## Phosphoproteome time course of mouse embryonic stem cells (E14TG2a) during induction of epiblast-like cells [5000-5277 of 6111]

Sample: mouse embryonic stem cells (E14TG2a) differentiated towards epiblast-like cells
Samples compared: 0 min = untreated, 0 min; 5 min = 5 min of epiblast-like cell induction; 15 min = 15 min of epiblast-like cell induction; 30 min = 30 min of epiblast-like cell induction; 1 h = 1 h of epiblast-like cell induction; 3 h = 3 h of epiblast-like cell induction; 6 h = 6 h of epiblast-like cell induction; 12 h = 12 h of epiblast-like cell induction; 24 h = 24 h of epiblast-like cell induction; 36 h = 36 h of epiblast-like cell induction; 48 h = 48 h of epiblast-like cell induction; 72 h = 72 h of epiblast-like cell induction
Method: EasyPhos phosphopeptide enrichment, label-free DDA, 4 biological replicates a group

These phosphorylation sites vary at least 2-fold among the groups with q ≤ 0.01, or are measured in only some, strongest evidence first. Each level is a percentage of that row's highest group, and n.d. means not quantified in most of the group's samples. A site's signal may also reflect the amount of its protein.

gene_name,residue,accession,0 min,5 min,15 min,30 min,1 h,3 h,6 h,12 h,24 h,36 h,48 h,72 h
Gtse1,S599,Q8R080,97,87,72,97,100,98,82,88,98,84,53,33
Brca2,T213,P97929,54,47,n.d.,40,60,43,43,43,66,53,69,100
Arhgap21,T1669,Q6DFV3,100,68,n.d.,n.d.,37,40,71,44,37,n.d.,17,n.d.
Bclaf1,S758,Q8K019,n.d.,43,95,100,98,n.d.,29,24,n.d.,50,80,11
Ppp1r11,T114,Q8K1L5,n.d.,58,52,36,n.d.,n.d.,n.d.,19,39,86,92,100
Mycbp2,S2861,Q7TPH6,70,55,42,44,36,42,38,63,62,73,94,100
Abcf1,S194,Q6P542,28,51,52,49,51,48,55,49,44,46,79,100
Plekhm1,S491,Q7TSI1,64,34,32,n.d.,n.d.,49,41,100,62,57,54,52
Eya3,S197,P97480,n.d.,n.d.,n.d.,94,100,43,n.d.,n.d.,12,n.d.,n.d.,n.d.
Znf800,S424,Q0VEE6,100,65,70,59,46,28,50,59,42,n.d.,n.d.,n.d.
Irf3,S135,P70671,58,53,45,63,56,60,56,100,96,63,56,66
Mypn,S681,Q5DTJ9,n.d.,76,68,76,100,88,34,n.d.,n.d.,n.d.,n.d.,n.d.
Asxl2,S477,Q8BZ32,92,83,100,83,73,63,71,42,44,49,49,53
Pold3,S454,Q9EQ28,32,100,90,n.d.,n.d.,n.d.,n.d.,n.d.,n.d.,n.d.,n.d.,n.d.
Nectin3,S469,Q9JLB9,63,54,38,n.d.,64,100,76,92,95,87,53,34
Bdp1,S1870,Q571C7,38,100,81,88,71,49,44,40,34,55,56,36
Rprd2,S633,Q6NXI6,72,100,84,90,60,44,46,52,65,48,46,40
Cpeb4,S97,Q7TN98,55,67,100,78,70,95,77,49,38,n.d.,n.d.,n.d.
L1td1,S310 and/or S312,Q587J6,37,n.d.,n.d.,n.d.,n.d.,n.d.,n.d.,45,100,n.d.,46,82
Ppp1r14a,S26,Q91VC7,100,n.d.,n.d.,n.d.,36,n.d.,53,60,94,n.d.,68,99
Usp9x,S2547,P70398,65,62,57,70,86,75,99,86,100,91,81,41
Shroom2,S174,A2ALU4,83,n.d.,24,n.d.,23,n.d.,45,72,67,71,100,69
Cep164,S381,Q5DU05,70,100,90,78,61,64,71,50,68,31,30,71
Kdm4b,S619,Q91VY5,57,68,100,87,74,38,n.d.,n.d.,n.d.,n.d.,n.d.,32
Taf6,S634,Q62311,90,80,100,85,60,55,28,54,49,31,56,69
Csde1,S514,Q91W50,n.d.,n.d.,n.d.,n.d.,n.d.,n.d.,n.d.,34,28,100,n.d.,n.d.
Luzp1,S982,Q8R4U7,54,75,83,88,100,57,47,43,63,43,58,36
Spast,S300,Q9QYY8,44,68,93,100,82,61,n.d.,40,39,n.d.,33,65
Ctdspl2,T89,Q8BG15,81,54,67,35,46,70,100,43,50,54,44,58
Epn2,S201,Q8CHU3,n.d.,n.d.,n.d.,42,100,n.d.,46,n.d.,n.d.,n.d.,n.d.,29
Vcpip1,T760,Q8CDG3,32,52,41,44,54,71,87,88,100,71,49,51
Kif18b,S558 and/or S561,Q6PFD6,67,73,100,73,98,98,75,55,52,42,35,43
Sh2b3,S13 and/or S17,O09039,n.d.,n.d.,n.d.,34,41,53,80,100,84,42,n.d.,n.d.
Leo1,S230,Q5XJE5,42,36,29,34,38,53,56,n.d.,68,n.d.,100,67
Sipa1l2,S195,Q80TE4,87,72,49,83,80,100,81,83,89,48,61,32
Lbr,S101,Q3U9G9,58,70,74,61,48,35,61,53,78,95,80,100
Smarca4,S1419,Q3TKT4,69,59,61,56,57,58,52,52,48,50,85,100
Lrch1,S522,P62046,68,76,78,95,100,70,74,66,75,43,41,31
Ndrg2,S332,Q9QYG0,38,68,57,84,100,63,43,34,44,41,31,46
Phf11,S336,A6H5X4,86,84,78,88,91,91,76,100,66,61,36,39
Lrba,S1221,Q9ESE1,100,77,59,70,63,64,66,66,48,33,31,52
Slc38a1,S25 and/or S28,Q8K2P7,n.d.,29,n.d.,n.d.,n.d.,n.d.,38,57,27,100,34,46
Fam117b,S444,Q3U3E2,69,49,32,60,43,60,66,n.d.,100,73,54,35
Trip12,S241,G5E870,67,59,57,69,75,97,100,93,91,86,77,35
Elac2,S195,Q80Y81,44,52,47,53,56,58,53,67,61,78,100,88
Gnl3,S509,Q8CI11,44,43,38,49,54,88,79,57,51,57,62,100
Kank2,S174 and/or T178,Q8BX02,n.d.,90,76,38,33,56,31,100,88,36,40,53
Marcksl1,T14,P28667,47,46,38,38,63,76,100,88,98,93,74,92
Kat7,S138,Q5SVQ0,100,23,n.d.,n.d.,n.d.,30,27,46,43,30,45,52
Ncbp3,S25,Q8BZR9,47,100,97,100,93,37,n.d.,n.d.,n.d.,n.d.,n.d.,n.d.
Ppp1r9a,S192,H3BJD6,n.d.,n.d.,n.d.,n.d.,n.d.,51,33,47,79,99,86,100
Prrc2c,S2795,Q3TLH4,n.d.,59,100,82,63,66,n.d.,30,n.d.,30,n.d.,n.d.
Ppip5k1,S939,A2ARP1,100,68,n.d.,n.d.,n.d.,49,67,57,41,n.d.,n.d.,n.d.
Tmem131,S1341,O70472,68,100,67,59,66,99,76,58,29,51,31,41
Frmd4b,S698,Q920B0,74,100,98,78,52,73,n.d.,n.d.,n.d.,n.d.,n.d.,n.d.
Mybbp1a,S1167,Q7TPV4,65,17,n.d.,n.d.,47,n.d.,81,52,81,100,77,87
Pwwp4a,S259,Q52KH6,33,31,41,n.d.,n.d.,n.d.,45,49,52,100,39,n.d.
Ddx39b,S38,Q9Z1N5,42,72,56,69,100,95,91,88,85,98,86,55
Zbtb21,S608,E9Q3R9,56,48,46,n.d.,39,50,71,60,74,61,100,74
Mier3,S53,Q3UHF3,82,64,69,97,100,80,80,67,62,54,41,46
Srrm2,S821,Q8BTI8,100,n.d.,84,n.d.,14,60,32,52,16,42,25,35
Bod1l,S480,E9Q6J5,67,60,42,60,59,75,76,76,67,100,97,93
Map3k1,S915,P53349,100,65,38,56,67,71,75,71,70,50,48,65
Phf11,S240,A6H5X4,100,74,54,100,59,72,n.d.,n.d.,29,n.d.,n.d.,n.d.
Krt8,T26,P11679,n.d.,n.d.,n.d.,n.d.,n.d.,n.d.,33,70,81,65,56,100
Edc4,S727,Q3UJB9,88,100,84,86,77,66,41,54,53,42,42,42
Ppfia1,T783,B2RXW8,63,44,77,100,59,49,n.d.,n.d.,n.d.,25,n.d.,43
Brd1,S803,G5E8P1,n.d.,100,n.d.,n.d.,92,94,82,66,33,40,n.d.,n.d.
Ckap2,S216,Q3V1H1,45,68,77,46,53,67,100,61,n.d.,n.d.,n.d.,30
Pcm1,S1260,Q9R0L6,n.d.,n.d.,68,52,n.d.,65,n.d.,82,67,41,100,82
Golgb1,S548,E9PVZ8,81,100,60,87,58,23,n.d.,n.d.,17,23,n.d.,n.d.
Raly,S270,Q64012,77,42,62,69,67,71,67,36,57,63,76,100
Myh10,S1975,Q61879,32,n.d.,41,38,36,29,25,30,n.d.,24,n.d.,100
Wwp2,S211,Q9DBH0,89,62,38,39,33,48,65,97,100,84,62,37
Casc3,S115,Q8K3W3,58,100,59,84,77,88,75,30,44,50,83,80
Yeats2,T481,Q3TUF7,67,57,52,30,39,40,60,56,79,100,67,72
Ush2A,Y1841 and/or T1845,Q2QI47,93,100,100,69,82,50,46,34,51,38,35,53
Zcchc17,S114,Q9ESX4,79,62,73,36,46,n.d.,n.d.,50,61,77,100,85
Klc2,S174 and/or S178,O88448,n.d.,49,54,46,100,n.d.,40,n.d.,35,47,78,95
Arhgap32,S856,Q811P8,68,84,79,94,81,79,82,100,96,58,43,41
Elac2,S200,Q80Y81,44,52,47,53,56,58,53,67,61,78,100,88
Map1b,S1384,P14873,n.d.,78,64,34,58,73,47,45,32,42,100,96
Zc2hc1a,T243,Q8BJH1,100,71,51,n.d.,37,46,58,65,94,69,69,58
Baz2a,S695,Q91YE5,89,88,97,100,76,69,60,65,41,42,45,47
Phyhipl,S11,Q8BGT8,n.d.,58,62,56,68,n.d.,39,46,100,95,77,98
Spindoc,S249,Q05AH6,50,59,49,56,64,53,52,80,100,85,94,69
Mybbp1a,S1323,Q7TPV4,63,65,58,29,64,67,78,44,93,100,82,69
Tnks1bp1,S1657,P58871,37,82,79,96,95,82,72,52,54,62,65,100
Vdac1,S117,Q60932,100,59,54,53,45,58,45,48,47,37,50,52
Ctnna1,T654,P26231,29,54,59,69,66,70,68,94,80,78,62,100
Foxk1,S243,P42128,78,55,54,43,44,40,33,43,68,100,57,33
Glis2,S51 and/or S54,Q8VDL9,100,96,88,100,89,58,72,63,52,49,37,54
Plekhg1,S1285,F6S200,72,37,n.d.,52,50,44,58,87,100,65,45,n.d.
Dock6,S1294,E9QPN7,88,100,73,65,71,55,59,44,42,44,47,n.d.
Arfgef2,S356,A2A5R2,56,39,51,67,83,89,100,97,79,80,72,75
Mrnip,S210,Q9D1F5,n.d.,81,100,84,75,64,45,45,65,59,39,77
Kif1a,S1342,P33173,n.d.,n.d.,n.d.,n.d.,n.d.,n.d.,n.d.,n.d.,n.d.,n.d.,26,100
Slco4c1,S28,Q8BGD4,72,98,100,n.d.,n.d.,30,n.d.,n.d.,n.d.,n.d.,n.d.,n.d.
Rptor,S863,Q8K4Q0,37,62,61,76,79,72,87,100,88,88,80,73
Cep120,S404 and/or S408,Q7TSG1,62,67,61,53,62,55,51,49,48,37,59,100
Dclre1a,S530,Q9JIC3,72,72,70,64,87,45,43,53,n.d.,83,89,100
Rnf169,S279,E9Q7F2,58,92,100,83,64,56,66,49,29,39,46,41
Ipmk,S19,Q7TT16,46,100,81,72,39,n.d.,n.d.,n.d.,n.d.,n.d.,n.d.,n.d.
Zc3h3,T363,Q8CHP0,65,60,53,46,57,57,71,83,75,100,39,36
Nup98,S681,Q6PFD9,34,58,53,37,45,29,42,71,94,76,100,91
Pea15,S116,Q62048,n.d.,n.d.,n.d.,n.d.,n.d.,n.d.,n.d.,n.d.,n.d.,37,63,100
Epb41l2,S543,O70318,80,84,76,100,53,52,39,47,35,47,45,31
Cdca2,S306,Q14B71,40,48,44,56,59,88,100,75,87,95,66,58
Sipa1l1,S1249,Q8C0T5,100,52,34,48,52,36,47,51,66,n.d.,31,31
Resf1,S1142,Q5DTW7,42,48,46,54,55,71,72,93,100,86,66,65
Top2a,S1439,Q01320,53,46,37,37,41,45,54,63,62,90,93,100
Grb7,T27,Q03160,n.d.,n.d.,n.d.,n.d.,n.d.,n.d.,n.d.,n.d.,9,18,67,100
Gab1,T222,Q9QYY0,36,87,100,26,34,38,53,n.d.,61,n.d.,48,n.d.
Wdr44,S50,Q6NVE8,100,85,72,64,63,60,75,90,96,78,60,47
Hcfc1,T1500,Q61191,64,44,60,39,39,55,74,55,82,100,46,55
Slc12a7,S960,Q9WVL3,n.d.,45,29,51,46,67,100,94,34,n.d.,n.d.,n.d.
Mdc1,S918,Q5PSV9,n.d.,76,48,100,87,49,33,51,53,67,97,55
Mki67,S452,E9PVX6,n.d.,100,50,32,n.d.,n.d.,n.d.,n.d.,n.d.,n.d.,n.d.,n.d.
Eif4enif1,S352,Q9EST3,67,89,100,87,89,68,43,36,42,68,56,36
Kpna2,S62,P52293,38,46,51,52,55,42,58,48,81,100,61,53
Wdhd1,T819,P59328,47,32,46,100,85,59,53,48,47,48,70,52
Klf13,S163,Q9JJZ6,85,68,63,66,60,47,55,61,73,100,85,99
Dact3,S481,Q0PHV7,n.d.,42,n.d.,n.d.,n.d.,n.d.,n.d.,n.d.,n.d.,n.d.,58,100
Cenpu,T191,Q8C4M7,100,52,39,40,51,86,69,64,71,57,64,65
Mga,S848,A2AWL7,n.d.,100,77,82,48,n.d.,31,n.d.,n.d.,n.d.,n.d.,n.d.
Fam169a,S512,Q5XG69,43,48,68,93,99,59,47,57,93,100,76,52
Haus6,T582,Q6NV99,88,100,91,63,59,39,43,n.d.,53,67,41,41
Hic2,S169,Q9JLZ6,n.d.,100,67,60,29,n.d.,n.d.,n.d.,n.d.,n.d.,n.d.,n.d.
Gpa33,S308,Q9JKA5,66,32,33,36,36,75,66,100,96,81,54,n.d.
Npm1,S139,Q61937,71,60,70,n.d.,53,52,91,42,51,58,57,100
Ppp1r13l,T72,Q5I1X5,48,38,43,37,50,n.d.,n.d.,100,n.d.,n.d.,54,62
Ccnt2,S596,E9QAF8,63,83,100,83,73,53,52,50,56,57,48,46
Zfp36l2,S464,P23949,n.d.,35,n.d.,38,36,54,42,42,41,100,n.d.,55
Eif2s2,S105,Q99L45,67,71,73,100,67,74,80,70,56,32,65,64
Ccny,S326,Q8BGU5,100,67,46,53,51,58,67,72,43,39,37,45
Mtcl1,S74,Q3UHU5,73,100,98,51,56,42,55,40,56,70,54,48
Aarsd1,S88,Q3THG9,n.d.,41,48,70,95,94,100,49,61,57,83,91
Gon4l,S1464,Q9DB00,n.d.,44,n.d.,57,31,n.d.,54,64,78,85,82,100
Actn4,S160,P57780,n.d.,n.d.,n.d.,n.d.,n.d.,n.d.,n.d.,n.d.,n.d.,32,n.d.,100
Tmf1,S138,B9EKI3,80,55,73,54,58,66,69,100,99,83,42,48
Stk3,S391,Q9JI10,n.d.,70,84,73,93,57,35,38,53,62,43,100
Dclk2,S343,Q6PGN3,75,82,74,100,58,61,38,36,40,n.d.,40,n.d.
Ubap1,S146,Q8BH48,n.d.,84,87,81,100,59,n.d.,n.d.,n.d.,44,n.d.,n.d.
Plekhg3,S546,Q4VAC9,53,34,35,51,53,67,100,85,56,41,29,n.d.
Snd1,S909,Q78PY7,91,100,64,78,36,n.d.,n.d.,n.d.,41,n.d.,67,50
Amph,S285,Q7TQF7,66,90,100,49,59,50,21,n.d.,n.d.,n.d.,n.d.,n.d.
Nup153,S226,E9Q3G8,89,30,100,36,85,n.d.,n.d.,88,54,91,30,37
Clgn,S595,P52194,61,n.d.,50,100,81,64,68,48,54,30,n.d.,n.d.
Dennd1a,S510,Q8K382,n.d.,53,45,100,71,43,n.d.,n.d.,n.d.,n.d.,n.d.,47
Jmy,S704,Q9QXM1,85,94,85,99,89,69,100,79,47,58,39,43
Hapstr1,S167,Q14AM7,72,56,42,50,46,75,91,63,89,100,72,n.d.
Ctnnbl1,S545,Q9CWL8,100,74,85,70,72,68,60,60,42,38,54,76
Cluh,S1300,Q5SW19,47,61,49,58,39,47,44,68,83,100,87,40
N4bp1,T425,Q6A037,100,42,n.d.,26,42,n.d.,n.d.,59,n.d.,69,n.d.,n.d.
Bcr,S461,Q6PAJ1,100,81,54,43,48,54,64,85,97,62,35,32
Mlx,S45,O08609,35,94,65,100,67,42,41,35,77,72,85,81
Ajuba,T124,Q91XC0,n.d.,n.d.,n.d.,n.d.,n.d.,13,20,20,27,31,100,63
Kif21b,S1171,Q9QXL1,n.d.,n.d.,n.d.,n.d.,n.d.,n.d.,n.d.,n.d.,n.d.,n.d.,30,100
Prdm2,T636,A2A7B5,58,51,54,47,56,68,83,54,97,100,58,57
Stk24,T172,Q99KH8,56,36,33,34,n.d.,n.d.,n.d.,n.d.,n.d.,n.d.,100,52
Nop53,S174 and/or T177,Q8BK35,46,37,41,35,39,50,76,50,53,100,76,61
Chaf1b,S442,Q9D0N7,36,57,64,76,100,71,45,38,43,48,75,87
C2cd2l,S662,Q80X80,31,50,n.d.,49,88,45,n.d.,100,n.d.,n.d.,n.d.,n.d.
Rbpj,S8,P31266,50,60,47,66,56,52,72,100,94,64,48,n.d.
Hexim2,S80,Q3TVI4,90,98,75,47,62,36,52,38,50,58,77,100
Myb,S528,P06876,n.d.,n.d.,n.d.,n.d.,n.d.,n.d.,n.d.,n.d.,n.d.,37,42,100
Rapgef1,S239,Q91ZZ2,n.d.,78,93,100,n.d.,68,44,45,34,49,46,n.d.
Hadh,S13,Q61425,n.d.,61,100,38,n.d.,n.d.,n.d.,n.d.,n.d.,n.d.,n.d.,n.d.
Ptpn13,S934,Q64512,n.d.,n.d.,n.d.,n.d.,n.d.,n.d.,n.d.,n.d.,n.d.,33,100,77
Huwe1,T2747,Q7TMY8,n.d.,79,95,100,49,n.d.,n.d.,35,n.d.,40,34,n.d.
Mki67,S2980,E9PVX6,59,39,37,33,47,43,32,43,68,68,100,85
Dnmt3b,S124,O88509,n.d.,n.d.,n.d.,n.d.,n.d.,n.d.,n.d.,n.d.,32,94,100,82
Fra10ac1,S243,Q8BP78,34,50,57,n.d.,49,46,58,100,72,88,77,50
Plekha7,S904,Q3UIL6,89,95,84,77,100,98,66,77,82,60,53,46
Limk1,S492,P53668,32,n.d.,n.d.,n.d.,43,n.d.,n.d.,84,97,100,65,n.d.
Trpm7,S1846,Q923J1,60,46,45,49,47,73,100,92,63,82,92,89
Clspn,S26,Q80YR7,45,62,52,59,61,n.d.,58,71,69,100,96,86
Sh3pxd2a,S993,O89032,100,97,91,40,n.d.,32,36,55,n.d.,n.d.,n.d.,n.d.
Pgrmc2,S202,Q80UU9,76,61,87,100,91,89,75,61,58,38,54,49
Mrtfb,S535,P59759,52,65,58,73,90,59,47,44,100,99,61,58
Usp54,S472,Q8BL06,100,41,32,n.d.,n.d.,n.d.,n.d.,n.d.,58,47,41,n.d.
Rab11fip1,S358,Q9D620,46,83,80,100,54,67,39,41,47,34,33,61
Sos1,S1240,Q62245,32,n.d.,100,n.d.,n.d.,n.d.,30,n.d.,n.d.,30,n.d.,n.d.
Slc45a4,S472,Q0P5V9,67,n.d.,42,37,n.d.,n.d.,n.d.,74,87,100,83,66
Atxn7l2,S118,B7ZCC4,58,48,46,41,31,49,31,61,91,98,100,75
Cd80,S284,Q00609,n.d.,n.d.,n.d.,48,32,100,82,68,71,69,50,n.d.
Dennd4c,S720,A6H8H2,98,86,81,100,63,52,50,49,68,55,n.d.,46
Dst,S2121,Q91ZU6,n.d.,n.d.,89,51,68,100,97,75,52,31,33,51
Ppp1r13l,S452,Q5I1X5,n.d.,92,100,n.d.,71,n.d.,31,n.d.,n.d.,n.d.,n.d.,83
Sgo2a,S185,Q7TSY8,56,54,72,51,72,81,100,86,86,65,32,41
N4bp2,S1051,F8VQG7,45,62,n.d.,60,100,63,51,36,47,n.d.,32,n.d.
Ablim2,S383,Q8BL65,47,68,29,24,44,92,100,74,31,10,n.d.,n.d.
Setdb1,S1047,O88974,65,98,100,88,58,52,53,45,35,40,50,54
Cdk12,S422,Q14AX6,100,65,53,35,34,52,56,60,43,66,72,75
Nusap1,T334,Q9ERH4,57,66,64,41,56,88,100,43,87,78,55,92
Togaram1,S866,Q6A070,100,58,40,n.d.,n.d.,33,43,n.d.,n.d.,n.d.,n.d.,n.d.
Rbmxl1,S274,Q91VM5,n.d.,24,40,16,39,35,24,24,75,100,48,37
Dido1,S1336,Q8C9B9,83,72,64,52,43,59,73,85,100,78,68,43
Rb1cc1,T642,Q9ESK9,65,28,n.d.,11,n.d.,94,100,n.d.,78,n.d.,n.d.,n.d.
Map1b,S614,P14873,34,70,42,31,35,66,69,36,45,82,100,87
Zc3h4,S913,Q6ZPZ3,n.d.,73,69,n.d.,36,48,74,65,99,86,71,100
Efhd2,S74,Q9D8Y0,100,81,60,71,74,68,78,75,82,69,46,36
Mycbp2,S181 and/or S183,Q7TPH6,n.d.,n.d.,n.d.,n.d.,40,32,31,29,39,n.d.,71,100
Mis18bp1,S638,Q80WQ8,73,85,77,100,84,57,58,34,55,31,38,46
Rtkn,S106,Q8C6B2,n.d.,100,87,37,64,95,n.d.,38,n.d.,19,n.d.,26
Mapt,S696,P10637,48,100,34,16,32,50,23,23,31,10,n.d.,n.d.
Wiz,S1045,O88286,35,65,79,100,64,46,47,50,53,68,53,58
Tpr,S602,F6ZDS4,42,62,71,n.d.,100,84,61,58,n.d.,32,64,93
Prrc2a,S363,Q7TSC1,n.d.,34,n.d.,49,63,61,50,62,98,99,91,100
Nhsl3,S340,A2A7S8,66,68,73,63,81,100,91,98,76,36,37,35
Ankrd17,S222,Q99NH0,n.d.,100,80,35,23,n.d.,n.d.,n.d.,n.d.,30,n.d.,n.d.
Pfkp,S2,Q9WUA3,84,87,89,91,75,62,54,75,100,61,38,n.d.
Wnk1,S2135,P83741,84,96,100,82,61,45,61,42,37,46,45,31
Tcf12,S583,Q61286,34,58,58,71,57,40,42,61,63,100,57,45
Cenpu,T94,Q8C4M7,32,n.d.,n.d.,76,47,60,48,n.d.,59,94,100,71
Rif1,S1457,Q6PR54,82,68,48,58,58,37,68,69,100,86,80,86
Pak4,S266,Q8BTW9,100,82,59,43,43,38,48,47,71,77,52,54
Camsap1,S823,A2AHC3,n.d.,95,91,66,48,56,n.d.,36,40,100,61,71
Klc1,S520 and/or S523,O88447,35,42,37,85,60,61,57,71,44,68,79,100
Ralgps2,T368,Q9ERD6,68,73,50,54,56,57,45,48,60,71,92,100
She,S80,Q8BSD5,n.d.,84,100,68,45,n.d.,n.d.,n.d.,n.d.,n.d.,n.d.,n.d.
Pde4d,S287,Q01063,79,67,52,49,48,64,43,46,87,100,74,83
Slx4,S1029,Q6P1D7,n.d.,59,58,n.d.,42,n.d.,n.d.,29,90,100,59,55
Snip1,S159,Q8BIZ6,n.d.,n.d.,29,39,32,n.d.,n.d.,23,n.d.,n.d.,84,100
Pde4d,S693,Q01063,37,54,37,59,66,80,68,83,100,83,85,83
Slc23a2,S81,Q9EPR4,52,100,67,64,60,39,36,34,65,67,50,35
Utp18,S27,Q5SSI6,n.d.,22,57,62,48,10,19,34,14,37,100,46
Rictor,S1218,Q6QI06,88,100,51,49,44,28,35,32,n.d.,41,n.d.,n.d.
Pprc1,S1059,Q6NZN1,56,47,36,34,46,42,54,73,72,100,49,n.d.
Atg16l1,S290,Q8C0J2,n.d.,n.d.,72,n.d.,n.d.,39,41,82,100,79,68,48
Mcph1,S327 and/or S331,Q7TT79,48,89,66,86,41,36,50,87,92,100,76,68
Lima1,S283,Q9ERG0,100,62,74,61,n.d.,36,n.d.,n.d.,34,n.d.,n.d.,n.d.
Arid1a,S1603,A2BH40,n.d.,n.d.,n.d.,n.d.,n.d.,34,41,41,42,40,n.d.,100
Ska3,T363 and/or S365,Q8C263,n.d.,34,41,n.d.,n.d.,41,53,45,67,100,63,39
Slx4,S447,Q6P1D7,79,74,100,75,69,42,49,66,42,37,n.d.,42
Scaf1,S879,Q5U4C3,33,50,44,86,51,71,51,54,53,100,66,55
Ap3d1,S755,O54774,60,75,87,94,100,88,66,54,48,48,54,56
Ranbp9,S402,P69566,60,75,98,100,77,59,52,62,41,36,44,70
Jmjd1c,S761,Q69ZK6,n.d.,n.d.,35,n.d.,45,n.d.,n.d.,n.d.,87,n.d.,91,100
Rbm14,S649,Q8C2Q3,n.d.,45,n.d.,n.d.,n.d.,n.d.,n.d.,42,75,54,88,100
Fancm,T1378 and/or S1379 and/or S1381,Q8BGE5,52,55,56,56,61,100,84,74,48,38,37,36
Rif1,S1680,Q6PR54,100,n.d.,n.d.,10,n.d.,11,n.d.,13,22,28,17,11
Cep63,T281,Q3UPP8,n.d.,n.d.,n.d.,51,n.d.,n.d.,38,81,100,94,53,32
Mtmr7,S601,Q9Z2C9,n.d.,n.d.,90,100,n.d.,n.d.,n.d.,n.d.,40,62,n.d.,n.d.
Fam83h,S841,Q148V8,n.d.,39,n.d.,41,n.d.,58,69,77,82,100,74,86
Mark3,S543,Q03141,47,49,33,69,58,61,52,93,58,100,66,66
Git1,S601,Q68FF6,37,80,73,96,100,60,41,56,45,55,51,51
Smap,S145,Q9R0P4,33,39,59,100,93,83,n.d.,50,40,40,38,50
Mrtfa,S492,Q8K4J6,62,31,n.d.,35,n.d.,n.d.,54,80,84,83,100,77
Washc2,S533,Q6PGL7,62,90,80,100,94,80,83,59,57,46,40,44
Senp3,S175,Q9EP97,77,70,87,74,55,47,44,52,62,76,100,61
Cdc42ep4,S291,Q9JM96,n.d.,54,28,27,n.d.,90,n.d.,100,43,15,n.d.,n.d.
Styxl2,S322,Q148W8,n.d.,90,n.d.,n.d.,n.d.,n.d.,n.d.,100,49,34,n.d.,n.d.
Ncor1,S2165,Q60974,100,87,98,80,68,67,48,51,58,65,58,31
Trerf1,T749 and/or T752,Q8BXJ2,100,84,84,93,68,n.d.,n.d.,n.d.,n.d.,n.d.,n.d.,34
Mrtfb,S209,P59759,17,76,100,31,39,24,n.d.,17,26,13,n.d.,11
Mia3,S1917,Q8BI84,n.d.,n.d.,n.d.,34,87,95,59,98,100,n.d.,n.d.,n.d.
Kit,S962,P05532,43,100,40,77,18,n.d.,n.d.,n.d.,n.d.,n.d.,n.d.,n.d.
Trim24,S661,Q64127,100,96,94,81,33,40,59,79,43,32,47,60
Incenp,T215,Q9WU62,49,59,45,45,46,67,77,73,90,100,91,89
Baz2a,T1041,Q91YE5,89,100,n.d.,93,n.d.,37,77,62,24,18,n.d.,62
Wiz,S1370,O88286,32,36,72,77,44,31,52,45,66,100,74,63
Kmt2a,S140,P55200,33,19,n.d.,30,n.d.,62,9,n.d.,n.d.,n.d.,26,100
Thap4,S288,Q6P3Z3,100,87,74,79,85,78,61,57,62,36,n.d.,42
Ranbp2,S781,Q9ERU9,38,53,57,32,54,75,100,78,72,99,41,38
Ska3,S34,Q8C263,58,41,41,77,68,100,95,61,64,65,36,43
Fubp3,S566,A2AJ72,66,100,83,95,90,59,49,35,59,45,73,43
Sec24b,S7,Q80ZX0,100,81,66,34,47,n.d.,60,57,52,47,n.d.,46
Ubxn2b,S235,Q0KL01,n.d.,n.d.,n.d.,n.d.,41,n.d.,n.d.,37,43,57,90,100
Lrfn1,S644,Q2WF71,94,100,n.d.,60,73,34,n.d.,n.d.,44,50,73,77
Adar,S231 and/or S238,Q99MU3,100,85,62,73,49,51,56,74,74,36,32,n.d.
Mlx,S48,O08609,41,94,53,100,67,42,41,35,68,59,74,58
Atp2b1,S1182,G5E829,85,100,90,89,87,96,89,82,57,40,44,44
Tomm34,S182,Q9CYG7,n.d.,n.d.,n.d.,n.d.,n.d.,n.d.,n.d.,n.d.,n.d.,32,n.d.,100
Nufip1,S331,Q9QXX8,63,37,40,52,45,54,46,52,70,62,100,90
Pwp2,S898,Q8BU03,56,53,47,46,53,50,47,64,66,68,100,91
Foxk2,S24,Q3UCQ1,61,58,60,53,89,47,32,54,93,64,100,86
Srrm2,S1557,Q8BTI8,48,55,58,41,40,61,69,92,64,100,86,63